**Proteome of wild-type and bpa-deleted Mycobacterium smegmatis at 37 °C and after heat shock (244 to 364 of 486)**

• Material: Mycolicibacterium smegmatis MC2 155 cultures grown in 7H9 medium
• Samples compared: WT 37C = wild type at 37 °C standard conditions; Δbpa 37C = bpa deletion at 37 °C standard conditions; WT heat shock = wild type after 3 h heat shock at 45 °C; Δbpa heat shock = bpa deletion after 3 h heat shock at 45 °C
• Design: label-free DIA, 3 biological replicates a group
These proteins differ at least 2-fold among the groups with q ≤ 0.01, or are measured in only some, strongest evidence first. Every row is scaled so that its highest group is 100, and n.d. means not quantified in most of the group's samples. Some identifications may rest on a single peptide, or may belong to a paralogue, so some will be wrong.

MSMEG_6135 (Uncharacterized protein): WT 37C = 100, Δbpa 37C = 99, WT heat shock = 26, Δbpa heat shock = 62; espE (ESX-1 secretion-associated protein EspE): WT 37C = 82, Δbpa 37C = 100, WT heat shock = 29, Δbpa heat shock = 40; MSMEG_0318 (AMP-dependent synthetase and ligase): WT 37C = 94, Δbpa 37C = 100, WT heat shock = 28, Δbpa heat shock = 30; groEL2 (Chaperonin GroEL 2): WT 37C = 48, Δbpa 37C = 45, WT heat shock = 98, Δbpa heat shock = 100; MSMEG_6059 (IrpA): WT 37C = 47, Δbpa 37C = 100, WT heat shock = 55, Δbpa heat shock = 96; MSMEG_5000 (Transcriptional regulator, LysR family protein): WT 37C = 31, Δbpa 37C = 35, WT heat shock = 59, Δbpa heat shock = 100; MSMEG_1388 (Enoyl-CoA hydratase): WT 37C = 30, Δbpa 37C = 30, WT heat shock = 59, Δbpa heat shock = 100; MSMEG_5090 (Uncharacterized protein): WT 37C = 83, Δbpa 37C = 100, WT heat shock = 35, Δbpa heat shock = 38; MSMEG_3269 (Putative sugar ABC transporter ATP-binding protein): WT 37C = 36, Δbpa 37C = 34, WT heat shock = 100, Δbpa heat shock = 61; MSMEG_6368 (DNA-binding protein): WT 37C = 39, Δbpa 37C = 95, WT heat shock = 51, Δbpa heat shock = 100; MSMEG_5989 (PPE family protein): WT 37C = 72, Δbpa 37C = 100, WT heat shock = 27, Δbpa heat shock = 52; MSMEG_0311 (Glycosyltransferase): WT 37C = 86, Δbpa 37C = 100, WT heat shock = 24, Δbpa heat shock = 48; bfrB (Ferritin BfrB): WT 37C = 35, Δbpa 37C = 29, WT heat shock = 100, Δbpa heat shock = 49; MSMEG_5554 (Antar domain protein): WT 37C = 47, Δbpa 37C = 47, WT heat shock = 97, Δbpa heat shock = 100; espG1 (ESX-1 secretion-associated protein EspG1): WT 37C = 93, Δbpa 37C = 100, WT heat shock = 47, Δbpa heat shock = 66; mhpA (3-(3-hydroxy-phenyl)propionate/3-hydroxycinnamic acid hydroxylase): WT 37C = 99, Δbpa 37C = 100, WT heat shock = 29, Δbpa heat shock = 78; MSMEG_4119 (3-hydroxybutyryl-CoA dehydratase): WT 37C = 100, Δbpa 37C = 97, WT heat shock = 40, Δbpa heat shock = 41; MSMEG_3411 (MOSC domain protein): WT 37C = 100, Δbpa 37C = 79, WT heat shock = 19, Δbpa heat shock = 41.
MSMEG_6730 (Putative oxidoreductase YdbC): WT 37C = 96, Δbpa 37C = 100, WT heat shock = 43, Δbpa heat shock = 53; MSMEG_5014 (Copper-translocating P-type ATPase): WT 37C = 44, Δbpa 37C = 43, WT heat shock = 100, Δbpa heat shock = 77; MSMEG_0918 (Transcriptional regulator, XRE family protein): WT 37C = 48, Δbpa 37C = 94, WT heat shock = 76, Δbpa heat shock = 100; MSMEG_2592 (Alpha/beta hydrolase): WT 37C = 100, Δbpa 37C = 74, WT heat shock = 19, Δbpa heat shock = 22; MSMEG_0761 (Conserved domain protein): WT 37C = 42, Δbpa 37C = 44, WT heat shock = 100, Δbpa heat shock = 69; MSMEG_1682 (Flavin-containing monooxygenase FMO): WT 37C = 87, Δbpa 37C = 100, WT heat shock = 48, Δbpa heat shock = 44; MSMEG_0146 (Mosc domain protein): WT 37C = 98, Δbpa 37C = 100, WT heat shock = 47, Δbpa heat shock = 60; metXA (Homoserine O-acetyltransferase): WT 37C = 100, Δbpa 37C = 78, WT heat shock = 45, Δbpa heat shock = 50; MSMEG_2600 (Regulatory protein): WT 37C = 41, Δbpa 37C = 37, WT heat shock = 94, Δbpa heat shock = 100; MSMEG_6594 (Amino acid ABC transporter, permease protein, 3-TM region, His/Glu/Gln/Arg/opine): WT 37C = 38, Δbpa 37C = 37, WT heat shock = 66, Δbpa heat shock = 100; esxA (ESAT-6-like protein EsxA): WT 37C = 100, Δbpa 37C = 95, WT heat shock = 43, Δbpa heat shock = 46; MSMEG_0114 (Extracellular solute-binding protein, family protein 3): WT 37C = 59, Δbpa 37C = 47, WT heat shock = 79, Δbpa heat shock = 100; MSMEG_0976 (Uncharacterized protein): WT 37C = 45, Δbpa 37C = 61, WT heat shock = 100, Δbpa heat shock = 95; MSMEG_3395 (Short chain dehydrogenase): WT 37C = 72, Δbpa 37C = 100, WT heat shock = 31, Δbpa heat shock = 70; MSMEG_6593 (ATP-binding protein): WT 37C = 44, Δbpa 37C = 43, WT heat shock = 69, Δbpa heat shock = 100; ald (Alanine dehydrogenase): WT 37C = 66, Δbpa 37C = 44, WT heat shock = 100, Δbpa heat shock = 62; MSMEG_1293 (Xanthine/uracil permeases family protein): WT 37C = 39, Δbpa 37C = 100, WT heat shock = 29, Δbpa heat shock = 39; MSMEG_3229 (DUF4190 domain-containing protein): WT 37C = 48, Δbpa 37C = 57, WT heat shock = 100, Δbpa heat shock = 96.
potA (Spermidine/putrescine import ATP-binding protein PotA): WT 37C = 82, Δbpa 37C = 40, WT heat shock = 100, Δbpa heat shock = 54; thpD (Ectoine hydroxylase): WT 37C = 100, Δbpa 37C = 74, WT heat shock = 32, Δbpa heat shock = 44; MSMEG_3933 (diacylglycerol O-acyltransferase): WT 37C = 27, Δbpa 37C = 35, WT heat shock = 84, Δbpa heat shock = 100; sepF (Cell division protein SepF): WT 37C = 36, Δbpa 37C = 42, WT heat shock = 100, Δbpa heat shock = 75; MSMEG_2637 (Oxidoreductase, Gfo/Idh/MocA family protein): WT 37C = 100, Δbpa 37C = 87, WT heat shock = 51, Δbpa heat shock = 38; MSMEG_2536 (3-oxoacyl-[acyl-carrier-protein] reductase): WT 37C = 100, Δbpa 37C = 84, WT heat shock = 58, Δbpa heat shock = 44; MSMEG_4518 (Alpha-helical coiled-coil protein): WT 37C = 40, Δbpa 37C = 35, WT heat shock = 52, Δbpa heat shock = 100; MSMEG_2471 (Pyruvate dehydrogenase E1 component): WT 37C = 99, Δbpa 37C = 100, WT heat shock = 25, Δbpa heat shock = 33; panE (2-dehydropantoate 2-reductase): WT 37C = 100, Δbpa 37C = 98, WT heat shock = 40, Δbpa heat shock = 36; MSMEG_5591 (Replication protein): WT 37C = 100, Δbpa 37C = 98, WT heat shock = 48, Δbpa heat shock = 89; rpmF (Large ribosomal subunit protein bL32): WT 37C = 30, Δbpa 37C = 100, WT heat shock = 33, Δbpa heat shock = 86; aac (Aminoglycoside 2'-N-acetyltransferase): WT 37C = 41, Δbpa 37C = 41, WT heat shock = 100, Δbpa heat shock = 91; MSMEG_6617 (Nudix hydrolase): WT 37C = 99, Δbpa 37C = 100, WT heat shock = 41, Δbpa heat shock = 66; MSMEG_4115 (3-hydroxybutyryl-CoA dehydrogenase): WT 37C = 100, Δbpa 37C = 87, WT heat shock = 55, Δbpa heat shock = 49; MSMEG_3942 (Adenylate kinase): WT 37C = 34, Δbpa 37C = 47, WT heat shock = 100, Δbpa heat shock = 77; MSMEG_3570 (Integral membrane bound transporter domain-containing protein): WT 37C = 36, Δbpa 37C = 41, WT heat shock = 100, Δbpa heat shock = 87; carD (RNA polymerase-binding transcription factor CarD): WT 37C = 100, Δbpa 37C = 85, WT heat shock = 49, Δbpa heat shock = 56; MSMEG_6541 (Anti-sigma factor antagonist): WT 37C = 100, Δbpa 37C = 96, WT heat shock = 51, Δbpa heat shock = 42.
MSMEG_1158 (5-oxovalerate dehydrogenase): WT 37C = 83, Δbpa 37C = 100, WT heat shock = 31, Δbpa heat shock = 36; MSMEG_4084 (Putative acyl-CoA dehydrogenase): WT 37C = 100, Δbpa 37C = 69, WT heat shock = 62, Δbpa heat shock = 41; MSMEG_0371 (MaoC like domain protein): WT 37C = 67, Δbpa 37C = 49, WT heat shock = 100, Δbpa heat shock = 63; thiC (Phosphomethylpyrimidine synthase): WT 37C = 100, Δbpa 37C = 87, WT heat shock = 59, Δbpa heat shock = 48; MSMEG_5454 (Choloylglycine hydrolase, putative): WT 37C = 50, Δbpa 37C = 59, WT heat shock = 94, Δbpa heat shock = 100; MSMEG_6561 (Nonspecific lipid-transfer protein): WT 37C = 88, Δbpa 37C = 100, WT heat shock = 40, Δbpa heat shock = 27; soxR (Redox-sensitive transcriptional activator SoxR): WT 37C = 54, Δbpa 37C = 44, WT heat shock = 100, Δbpa heat shock = 93; MSMEG_5663 (Sensor-type histidine kinase PrrB): WT 37C = 37, Δbpa 37C = 46, WT heat shock = 100, Δbpa heat shock = 77; MSMEG_3477 (Possible inv protein): WT 37C = 53, Δbpa 37C = 44, WT heat shock = 100, Δbpa heat shock = 86; rnhA (Ribonuclease H): WT 37C = 96, Δbpa 37C = 100, WT heat shock = 42, Δbpa heat shock = 79; aldR (HTH-type transcriptional regulator AldR): WT 37C = 50, Δbpa 37C = 46, WT heat shock = 98, Δbpa heat shock = 100; MSMEG_6584 (Acyl-CoA dehydrogenase): WT 37C = 100, Δbpa 37C = 78, WT heat shock = 67, Δbpa heat shock = 50; MSMEG_2268 (Rieske domain-containing protein): WT 37C = 28, Δbpa 37C = 47, WT heat shock = 100, Δbpa heat shock = 70; MSMEG_6291 (D-amino-acid dehydrogenase): WT 37C = 39, Δbpa 37C = 34, WT heat shock = 100, Δbpa heat shock = 63; MSMEG_1456 (PucR family transcriptional regulator): WT 37C = 91, Δbpa 37C = 100, WT heat shock = n.d., Δbpa heat shock = 28; MSMEG_2439 (LppW protein): WT 37C = 81, Δbpa 37C = 100, WT heat shock = 45, Δbpa heat shock = 36; MSMEG_3846 (Phosphotransferase enzyme family protein): WT 37C = 100, Δbpa 37C = 81, WT heat shock = 59, Δbpa heat shock = 46; MSMEG_2490 (Decarboxylase): WT 37C = 100, Δbpa 37C = 80, WT heat shock = 39, Δbpa heat shock = 39.
MSMEG_4902 (Metal-dependent hydrolase of the beta-lactamase superfamily protein III): WT 37C = 28, Δbpa 37C = 42, WT heat shock = 57, Δbpa heat shock = 100; MSMEG_1764 (L-lysine-epsilon aminotransferase): WT 37C = 100, Δbpa 37C = 59, WT heat shock = 42, Δbpa heat shock = 27; MSMEG_4165 ([NAD+] benzaldehyde dehydrogenase): WT 37C = 100, Δbpa 37C = 91, WT heat shock = 49, Δbpa heat shock = 59; MSMEG_6603 (NADH:flavin oxidoreductase/nadh oxidase): WT 37C = 100, Δbpa 37C = 98, WT heat shock = 35, Δbpa heat shock = 51; MSMEG_1679 (Peptidase M20 domain-containing protein 2): WT 37C = 76, Δbpa 37C = 100, WT heat shock = 49, Δbpa heat shock = 55; thiS (Thiamine biosynthesis protein ThiS): WT 37C = 100, Δbpa 37C = 81, WT heat shock = 46, Δbpa heat shock = 44; MSMEG_1374 (Ribose ABC transporter, periplasmic binding protein): WT 37C = 94, Δbpa 37C = 100, WT heat shock = 28, Δbpa heat shock = 55; MSMEG_6818 (Dehydrogenase): WT 37C = 35, Δbpa 37C = 62, WT heat shock = 100, Δbpa heat shock = 95; MSMEG_4396 (Isochorismatase hydrolase): WT 37C = 100, Δbpa 37C = 94, WT heat shock = 29, Δbpa heat shock = 82; MSMEG_6297 (Aldehyde dehydrogenase): WT 37C = 100, Δbpa 37C = 77, WT heat shock = 46, Δbpa heat shock = 48; MSMEG_4067 (Zinc-containing alcohol dehydrogenase superfamily protein): WT 37C = 100, Δbpa 37C = 91, WT heat shock = 24, Δbpa heat shock = 64; MSMEG_6458 (Glutamate synthase, small subunit): WT 37C = 100, Δbpa 37C = 82, WT heat shock = 47, Δbpa heat shock = 42; MSMEG_4712 (Pyruvate dehydrogenase E1 component, alpha subunit): WT 37C = 35, Δbpa 37C = 34, WT heat shock = 100, Δbpa heat shock = 55; ino1 (Inositol-3-phosphate synthase): WT 37C = 100, Δbpa 37C = 80, WT heat shock = 59, Δbpa heat shock = 46; MSMEG_0824 (KANL3/Tex30 alpha/beta hydrolase-like domain-containing protein): WT 37C = 100, Δbpa 37C = 87, WT heat shock = 43, Δbpa heat shock = 54; MSMEG_5010 (Smu12A): WT 37C = 46, Δbpa 37C = 43, WT heat shock = 100, Δbpa heat shock = 77; MSMEG_6536 (Carboxymuconolactone decarboxylase): WT 37C = 100, Δbpa 37C = 64, WT heat shock = 29, Δbpa heat shock = 46; MSMEG_5976 (Epimerase/dehydratase): WT 37C = 100, Δbpa 37C = 83, WT heat shock = 28, Δbpa heat shock = 44.
MSMEG_4116 (3-hydroxybutyryl-CoA dehydrogenase): WT 37C = 100, Δbpa 37C = 87, WT heat shock = 56, Δbpa heat shock = 48; MSMEG_1417 (Glyoxalase family protein): WT 37C = 41, Δbpa 37C = 51, WT heat shock = 100, Δbpa heat shock = 84; MSMEG_1352 (Hydrolase, alpha/beta fold family protein): WT 37C = 89, Δbpa 37C = 100, WT heat shock = 43, Δbpa heat shock = 74; MSMEG_1199 (Integral membrane protein): WT 37C = 37, Δbpa 37C = 56, WT heat shock = 76, Δbpa heat shock = 100; MSMEG_1482 (Putative S-adenosyl-L-methionine-dependent methyltransferase MSMEG_1482/MSMEI_1446): WT 37C = 100, Δbpa 37C = 80, WT heat shock = 61, Δbpa heat shock = 45; MSMEG_4353 (Uncharacterized protein): WT 37C = 96, Δbpa 37C = 100, WT heat shock = 29, Δbpa heat shock = 41; MSMEG_3375 (Alcohol dehydrogenase): WT 37C = 49, Δbpa 37C = 51, WT heat shock = 85, Δbpa heat shock = 100; pks (Polyketide synthase): WT 37C = 100, Δbpa 37C = 80, WT heat shock = 44, Δbpa heat shock = 45; MSMEG_5924 (Lipoprotein LpqN): WT 37C = 57, Δbpa 37C = 40, WT heat shock = 100, Δbpa heat shock = 61; pknG (Serine/threonine-protein kinase PknG): WT 37C = 50, Δbpa 37C = 46, WT heat shock = 100, Δbpa heat shock = 88; MSMEG_0043 (Extradiol ring-cleavage dioxygenase, class III enzyme, subunit B): WT 37C = 34, Δbpa 37C = 37, WT heat shock = 51, Δbpa heat shock = 100; MSMEG_2986 (Amidohydrolase, AtzE family protein): WT 37C = 100, Δbpa 37C = 90, WT heat shock = 33, Δbpa heat shock = 48; MSMEG_5458 (Acetyltransferase Pat): WT 37C = 46, Δbpa 37C = 50, WT heat shock = 100, Δbpa heat shock = 79; MSMEG_1837 (Secreted protein): WT 37C = 89, Δbpa 37C = 100, WT heat shock = 44, Δbpa heat shock = 50; MSMEG_0444 (Agmatine deiminase): WT 37C = 100, Δbpa 37C = 45, WT heat shock = 52, Δbpa heat shock = 30; MSMEG_5410 (Radical SAM domain protein): WT 37C = 100, Δbpa 37C = 84, WT heat shock = 33, Δbpa heat shock = 36; MSMEG_6138 (Metallopeptidase): WT 37C = 45, Δbpa 37C = 48, WT heat shock = 100, Δbpa heat shock = 88; hslR (Heat shock protein 15): WT 37C = 43, Δbpa 37C = 47, WT heat shock = 84, Δbpa heat shock = 100.
MSMEG_2947 (Polyketide cyclase): WT 37C = 97, Δbpa 37C = 100, WT heat shock = 42, Δbpa heat shock = 40; MSMEG_1446 (NTP pyrophosphohydrolase): WT 37C = 96, Δbpa 37C = 100, WT heat shock = 39, Δbpa heat shock = 60; MSMEG_4469 (Cobalt transport protein): WT 37C = 31, Δbpa 37C = 84, WT heat shock = 90, Δbpa heat shock = 100; MSMEG_1854 (Valosin containing protein-1): WT 37C = 100, Δbpa 37C = 100, WT heat shock = 46, Δbpa heat shock = 88; MSMEG_3822 (Regulatory protein GntR, HTH): WT 37C = 44, Δbpa 37C = 45, WT heat shock = 72, Δbpa heat shock = 100; MSMEG_0514 (Alpha-galactosidase): WT 37C = 100, Δbpa 37C = 96, WT heat shock = 35, Δbpa heat shock = 43; MSMEG_5819 (Pyridoxamine 5'-phosphate oxidase family protein): WT 37C = 83, Δbpa 37C = 100, WT heat shock = 38, Δbpa heat shock = 54; MSMEG_2204 (Carveol dehydrogenase ((+)-trans-carveol dehydrogenase)): WT 37C = 100, Δbpa 37C = 69, WT heat shock = 33, Δbpa heat shock = 38; eltP (Erythritol/L-threitol-binding protein): WT 37C = 42, Δbpa 37C = 32, WT heat shock = 100, Δbpa heat shock = 51; MSMEG_4430 (Transcriptional regulator): WT 37C = 86, Δbpa 37C = 100, WT heat shock = 28, Δbpa heat shock = 46; MSMEG_5961 (Glycosyl transferase, group 2 family protein, putative): WT 37C = 73, Δbpa 37C = 100, WT heat shock = 34, Δbpa heat shock = 46; MSMEG_3039 (Monooxygenase): WT 37C = 37, Δbpa 37C = 59, WT heat shock = 93, Δbpa heat shock = 100; MSMEG_0225 (MmpL4 protein): WT 37C = 34, Δbpa 37C = 42, WT heat shock = 60, Δbpa heat shock = 100.